**Protein levels in whole Caenorhabditis elegans: wild type, ufd-3 mutants and hint-1 knockout (rows 1–232 of 464)**

Whole wild-type N2 worms were compared with worms carrying either of two ufd-3 mutant alleles and with a hint-1 knockout. UFD-3 is the nematode counterpart of PLAA, a cofactor of the CDC-48/p97 segregase that takes part in ubiquitin-dependent protein turnover, and the study links it to P-bodies, the cytoplasmic granules that store and decay mRNA. HINT-1 is a histidine triad nucleotide-binding protein, a small purine nucleotide hydrolase. Because whole animals were analysed, each profile mixes all tissues, including the germline.

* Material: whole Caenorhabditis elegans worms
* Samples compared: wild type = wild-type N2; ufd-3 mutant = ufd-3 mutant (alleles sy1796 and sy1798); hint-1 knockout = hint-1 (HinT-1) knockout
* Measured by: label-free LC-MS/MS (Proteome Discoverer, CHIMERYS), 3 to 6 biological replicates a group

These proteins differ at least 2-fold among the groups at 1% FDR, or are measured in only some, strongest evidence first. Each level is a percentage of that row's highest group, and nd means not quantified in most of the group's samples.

gene	description	wild type	ufd-3 mutant	hint-1 knockout
clec-41	C-type LECtin	2	1	100
ufd-3	Ubiquitin fusion degradation protein 3 homolog	99	3	100
hint-1	Histidine triad nucleotide-binding protein 1	77	100	3
CELE_F34D10.4	C2H2-type domain-containing protein	100	78	2
cwf-19L2	CWF19-like protein 2 homolog	2	3	100
CELE_T20D4.7	Thioredoxin domain-containing protein	nd	100	4
ZK370.4	Patatin-like phospholipase domain-containing protein ZK370.4	100	65	8
CELE_R05F9.9	MSP domain-containing protein	nd	100	5
tbb-6	Tubulin beta chain	8	100	7
pes-2.1	F-box domain-containing protein	13	100	7
C04F12.1	Piwi domain-containing protein	18	100	8
spp-10	SaPosin-like Protein family	14	13	100
mrps-30	Mitochondrial Ribosomal Protein, Small	19	14	100
dpy-22	Mediator of RNA polymerase II transcription subunit 12	39	100	6
dsl-6	Delta-like protein	6	100	24
pri-1	DNA primase small subunit	10	19	100
CELE_K07F5.15	Leydig cell tumor 10 kDa protein homolog	100	69	4
cpg-24	Chondroitin ProteoGlycan	11	100	19
CELE_F15B10.3	Skp1 domain-containing protein	18	100	12
hsp-16.1	Heat shock protein Hsp-16.1/Hsp-16.11	22	100	16
egl-27	Egg-laying defective protein 27	9	100	90
C32H11.4	CUB_2 domain-containing protein	17	100	6
clec-266	C-type lectin domain-containing protein	13	100	27
hsp-16.48	Heat shock protein Hsp-16.48/Hsp-16.49	23	100	17
skr-12	Skp1-related protein	5	100	27
CELE_Y26E6A.3	Methyltransferase-like 26	49	6	100
hsf-1	Heat shock transcription factor hsf-1	60	18	100
ptr-4	SSD domain-containing protein	7	100	5
CELE_F35C11.5	Phospholipase A2	45	11	100
zfp-1	Zinc finger protein zfp-1	17	100	6
mtre-1	Uncharacterized protein mtre-1	14	100	15
CELE_F53F8.5	SAM domain-containing protein	13	10	100
rhgf-2	DH domain-containing protein	88	100	6
nab-1	Neurabin-1	11	100	14
fbxc-51	F-box C protein	nd	100	14
CELE_T13F3.6	DUF19 domain-containing protein	100	19	97
baz-2	Bromodomain adjacent to zinc finger domain protein 2	59	100	14
pqe-1	Putative RNA exonuclease pqe-1	13	54	100
asp-14	Peptidase A1 domain-containing protein	96	17	100
CELE_R03H10.1	FBA_2 domain-containing protein	10	100	nd
tag-353	Ubiquitin-like domain-containing protein	11	100	52
cht-1	Probable endochitinase	17	100	21
pek-1	Eukaryotic translation initiation factor 2-alpha kinase pek-1	100	73	15
CELE_F53B3.5	Conserved plasma membrane protein	36	100	16
CELE_F17E9.5	DUF7087 domain-containing protein	8	77	100
CELE_F41H10.3	RNA-directed RNA polymerase	nd	10	100
C50F4.16	Nudix hydrolase domain-containing protein	27	28	100
fbxa-72	FTH domain-containing protein	88	32	100
cytb-5.1	Cytochrome b5 heme-binding domain-containing protein	22	76	100
nnt-1	proton-translocating NAD(P)(+) transhydrogenase	37	100	22
igcm-3	ImmunoGlobulin-like Cell adhesion Molecule family	27	100	21
pgp-6	p-GlycoProtein related	87	25	100
CELE_Y60A3A.8	FTH domain-containing protein	17	100	35
B0353.1	ASD2 domain-containing protein	13	100	19
attf-4	AT hook-containing protein attf-4	31	100	19
C01G6.3	Lipoprotein	23	100	25
ttr-50	TransThyretin-Related family domain	19	100	18
ugt-26	UDP-glucuronosyltransferase	100	26	95
wrt-1	Warthog protein 1	35	100	22
nlp-26	Neuropeptide-Like Protein	100	10	86
msra-1	peptide-methionine (S)-S-oxide reductase	89	29	100
cpt-5	Carn_acyltransf domain-containing protein	98	18	100
cpr-5	Cathepsin B-like cysteine proteinase 5	100	26	87
C06A6.2	MADF domain-containing protein	36	100	13
tmem-208	Transmembrane protein 208	14	11	100
CELE_Y76B12C.6	TPR_REGION domain-containing protein	19	40	100
CELE_R144.11	DUF5683 domain-containing protein	8	82	100
amx-1	Lysine-specific histone demethylase 1B homolog	22	100	16
cut-3	Cuticlin-3	20	100	19
dpy-26	Condensin complex subunit dpy-26	44	100	32
lsy-2	Zinc finger protein lsy-2	45	100	22
ipla-7	PNPLA domain-containing protein	65	25	100
cav-1	Caveolin-1	31	100	34
cyp-35a3	CYtochrome P450 family	100	29	94
cec-4	Chromo domain-containing protein cec-4	34	100	32
C36C5.5	DUF19 domain-containing protein	85	22	100
C17G1.2	Uncharacterized protein	nd	11	100
kle-2	Condensin-2 complex subunit kle-2	30	100	25
C51E3.6	Solute carrier family 23 member 2	35	100	14
clec-87	C-type lectin domain-containing protein 87	37	100	36
apc-2	Anaphase-promoting complex subunit 2	100	17	64
CELE_T25G3.3	60S ribosomal export protein NMD3	78	17	100
cpna-3	VWFA domain-containing protein	38	100	19
CELE_F45D11.14	AAA domain-containing protein	100	33	93
mnat-1	CDK-activating kinase assembly factor MAT1	34	100	22
ldb-1	LIM interaction domain (LID) domain-containing protein	90	100	19
ras-1	GTP binding protein	19	47	100
CELE_K09E9.3	Transcription initiation factor TFIID subunit 5	52	100	24
mab-20	Semaphorin-2A	30	100	39
glf-1	Amino_oxidase domain-containing protein	44	100	32
let-526	ARID domain-containing protein	44	100	32
cpt-6	Carn_acyltransf domain-containing protein	18	100	31
C09F5.1	BRICHOS domain-containing protein C09F5.1	37	100	16
C14H10.2	JAKMIP_CC3 domain-containing protein	46	100	14
hach-1	3-hydroxyisobutyryl-CoA hydrolase, mitochondrial	78	37	100
dpy-28	Condensin complex subunit 1	51	100	39
nhr-45	Nuclear Hormone Receptor family	36	100	26
tag-342	Uncharacterized protein	27	100	47
msp-77	Major sperm protein 77/79	35	26	100
pot-2	Protection of telomeres homolog 2	88	100	13
CELE_R03H10.2	Transmembrane protein	22	100	45
eri-7	Enhanced RNAI (RNA interference)	15	78	100
CELE_T20F5.6	RING-type domain-containing protein	36	100	37
CELE_F12F6.1	DDE_Tnp_1_7 domain-containing protein	40	100	33
lem-4	Ankyrin repeat and LEM domain-containing protein 2 homolog	100	57	13
CELE_F53H1.3	UDENN domain-containing protein	26	100	47
CELE_ZC373.2	Secreted protein	47	100	34
tmem-24	TMEM (Human TransMEMbrane protein) homolog	100	32	100
ogt-1	UDP-N-acetylglucosamine--peptide N-acetylglucosaminyltransferase	54	100	35
ugt-57	glucuronosyltransferase	28	100	34
hrpu-1	B30.2/SPRY domain-containing protein	29	100	32
utx-1	JmjC domain-containing protein	30	100	40
lin-14	Protein lin-14	22	100	nd
pxn-1	Peroxidasin homolog pxn-1	28	32	100
C05D11.5	Putative hydroxypyruvate isomerase	96	35	100
lin-15B	Protein lin-15B	23	100	29
CELE_F15B9.8	Beta/gamma crystallin 'Greek key' domain-containing protein	32	100	21
hch-1	Zinc metalloproteinase nas-34	20	100	33
bet-2	BET (Two bromodomains) family protein	47	100	31
C26B2.7	Cytochrome c oxidase assembly protein COX20, mitochondrial	100	27	41
C18H7.1	VWFA domain-containing protein	41	100	27
CELE_F08F3.4	Epimerase domain-containing protein	100	42	98
swsn-4	SWI/SNF chromatin remodeling complex core catalytic subunit swsn-4	50	100	38
lin-35	Retinoblastoma-like protein homolog lin-35	59	100	36
chd-1	DNA helicase	27	100	38
chd-3	Chromodomain-helicase-DNA-binding protein 3 homolog	40	100	29
CELE_Y67H2A.7	Peptidase_M3 domain-containing protein	100	27	77
prpf-4	Serine/threonine-protein kinase PRP4 homolog	31	100	44
inx-3	Innexin-3	26	100	34
dhs-25	DeHydrogenases, Short chain	81	44	100
XG314	DM13 domain-containing protein	34	100	21
flh-1	FLYWCH transcription factor 1	75	100	15
lin-40	DIOX_N domain-containing protein	43	100	40
dot-1.1	Histone-lysine N-methyltransferase, H3 lysine-79 specific	37	100	27
C10C5.3	N-acyl-aliphatic-L-amino acid amidohydrolase	91	39	100
CELE_F16B12.6	AAA domain-containing protein	24	100	23
nrde-3	Nuclear RNAi defective-3 protein	41	100	40
acs-3	Long-chain-fatty-acid--CoA ligase	29	100	53
xnp-1	Transcriptional regulator ATRX homolog	33	100	39
nid-1	NIDogen (Basement membrane protein)	47	35	100
cdh-4	Cadherin-4	84	100	21
aars-1	Alanine--tRNA ligase, mitochondrial	100	23	43
syd-2	Liprin-alpha	29	100	45
mys-1	Histone acetyltransferase Tip60 homolog	19	100	nd
CELE_T20F7.1	C2H2-type domain-containing protein	16	100	nd
gei-4	GEX Interacting protein	41	100	38
noah-1	NOmpA Homolog (Drosophila nompA: no mechanoreceptor potential A)	62	100	34
CELE_Y75B8A.8	Mediator of RNA polymerase II transcription subunit 15	64	100	28
CELE_Y62H9A.4	DUF4362 domain-containing protein	75	23	100
ifa-3	Intermediate filament protein ifa-3	33	100	31
psf-3	DNA replication complex GINS protein PSF3	36	100	31
capg-2	CAP-G condensin subunit	35	100	37
cam-1	Tyrosine-protein kinase receptor cam-1	25	100	20
hphd-1	Hydroxyacid-oxoacid transhydrogenase, mitochondrial	87	46	100
frm-2	Moesin/ezrin/radixin homolog 1	31	100	29
skr-7	Skp1-related protein	54	100	39
CELE_F53F1.2	Aldo_ket_red domain-containing protein	70	46	100
CELE_Y41C4A.32	WD_REPEATS_REGION domain-containing protein	35	100	43
smrd-1	SWI/SNF-related matrix-associated actin-dependent regulator of chromatin subfamily A containing DEAD/H box 1 homolog	65	100	34
fipr-21	FIP (Fungus-Induced Protein) Related	100	42	94
xpd-1	General transcription and DNA repair factor IIH helicase subunit XPD	81	32	100
ugt-29	glucuronosyltransferase	98	37	100
top-2	DNA topoisomerase 2 top-2	54	100	46
set-26	Histone-lysine N-methyltransferase set-26	28	100	57
C17H12.8	CUB_2 domain-containing protein	100	38	23
lst-6	Lateral Signaling Target	44	100	27
CELE_F13B12.6	SH2 domain-containing protein	39	100	30
CELE_M01E5.3	RNase NYN domain-containing protein	48	100	23
cbp-1	Protein cbp-1	35	100	48
lpr-3	LiPocalin-Related protein	44	100	40
bus-5	NAD(P)-bd_dom domain-containing protein	65	100	38
bed-2	BED-type domain-containing protein	47	100	34
unc-37	Transcription factor unc-37	48	100	40
cat-4	GTP cyclohydrolase 1	100	30	69
gid-1	Ubiquitin ligase complex subunit	35	100	34
ugt-22	UDP-glucuronosyltransferase	87	49	100
rbbp-5	Retinoblastoma-binding protein homolog 5	45	100	29
CELE_F37B12.3	ditrans,polycis-polyprenyl diphosphate synthase [(2E,6E)-farnesyldiphosphate specific]	47	100	20
syf-2	Pre-mRNA-splicing factor syf-2	81	100	28
chdp-1	Calponin homology domain-containing protein	51	100	44
hmr-1	Cadherin-related hmr-1	51	100	37
CELE_T09B4.5	Uncharacterized protein	55	100	35
chdh-1	Choline dehydrogenase	44	100	40
fat-7	Delta(9)-fatty-acid desaturase fat-7	nd	100	25
mcrs-1	FHA domain-containing protein	51	100	34
CELE_F10D11.6	BPI2 domain-containing protein	54	100	26
abts-4	Anion transporter ABTS-4a	22	100	23
taf-10	Transcription initiation factor TFIID subunit 10	22	nd	100
CELE_F13G3.7	Mitochondrial carrier protein	42	100	35
CELE_Y79H2A.2	MARVEL domain-containing protein	100	24	49
gst-28	Glutathione S-Transferase	95	42	100
cbl-1	cystathionine gamma-lyase	85	47	100
lex-1	Tat-binding homolog 7	44	100	48
CELE_F32D8.12	FAD-binding PCMH-type domain-containing protein	78	36	100
lact-5	Beta-lactamase domain-containing protein	21	100	30
cpr-4	Cathepsin B-like cysteine proteinase 4	100	37	87
gfi-1	GEI-4 (Four) Interacting protein	94	45	100
CELE_ZK484.3	Histone H1	38	100	36
aly-1	FoP_duplication domain-containing protein	46	100	43
perm-2	PERMeable eggshell	46	36	100
rsf-1	Ras association domain-containing protein 1 homolog	56	100	28
CELE_K11H12.5	DUF4276 family protein	nd	100	34
odc-1	Ornithine decarboxylase	51	100	36
C35A5.3	MFS domain-containing protein	82	40	100
taf-4	Transcription initiation factor TFIID subunit 4	74	100	38
mep-1	MOG interacting and ectopic P-granules protein 1	59	100	39
glo-4	X-linked retinitis pigmentosa GTPase regulator homolog	70	100	34
sqt-3	Cuticle collagen 1	51	100	35
C04G6.4	Protein TIC	31	36	100
C09F9.2	EGF-like domain-containing protein	22	100	83
pbrm-1	HMG box domain-containing protein	43	100	47
C23H5.8	Reelin domain-containing protein	87	39	100
xrep-4	F-box domain-containing protein	26	100	nd
chd-7	Chromodomain and Helicase Domain protein	71	100	46
CELE_T25B2.2	Uncharacterized protein	100	26	27
top-1	DNA topoisomerase 1	53	100	49
gst-4	Glutathione S-transferase 4	83	42	100
semo-1	SELENBP1 ortholog with Methanethiol Oxidase activity	100	46	97
wwp-1	E3 ubiquitin-protein ligase wwp-1	51	100	30
snfc-5	SNF chromatin remodeling Complex component	33	100	62
cec-6	Chromo domain-containing protein	100	96	32
pcmd-1	PeriCentriolar MatriX Deficient	100	97	27
egl-18	Putative transcription factor egl-18	26	100	28
R12E2.11	Orotate phosphoribosyltransferase	80	25	100
rfc-1	Replication factor C subunit 1	46	100	40
acn-1	Inactive angiotensin-converting enzyme-related protein	51	100	38
cdl-1	Histone RNA hairpin-binding protein	37	100	47
sdz-24	OB domain-containing protein	100	27	80
swsn-3	HMG box domain-containing protein	44	100	53
R11F4.1	Probable glycerol kinase	28	100	nd
B0303.14	Uncharacterized protein B0303.14	32	100	nd
mys-2	Histone acetyltransferase	63	100	26

The disrupted genes behave as expected: UFD-3 falls to a few percent of its peak in the ufd-3 mutants, and HINT-1 does the same in the hint-1 knockout. Small heat shock proteins (HSP-16.1, HSP-16.48) and the stress-inducible tubulin TBB-6 peak in the ufd-3 mutants, which fits a proteostasis stress response. The ufd-3 group pools two independent alleles, and in whole worms differences in developmental stage or germline content could also contribute to some profiles.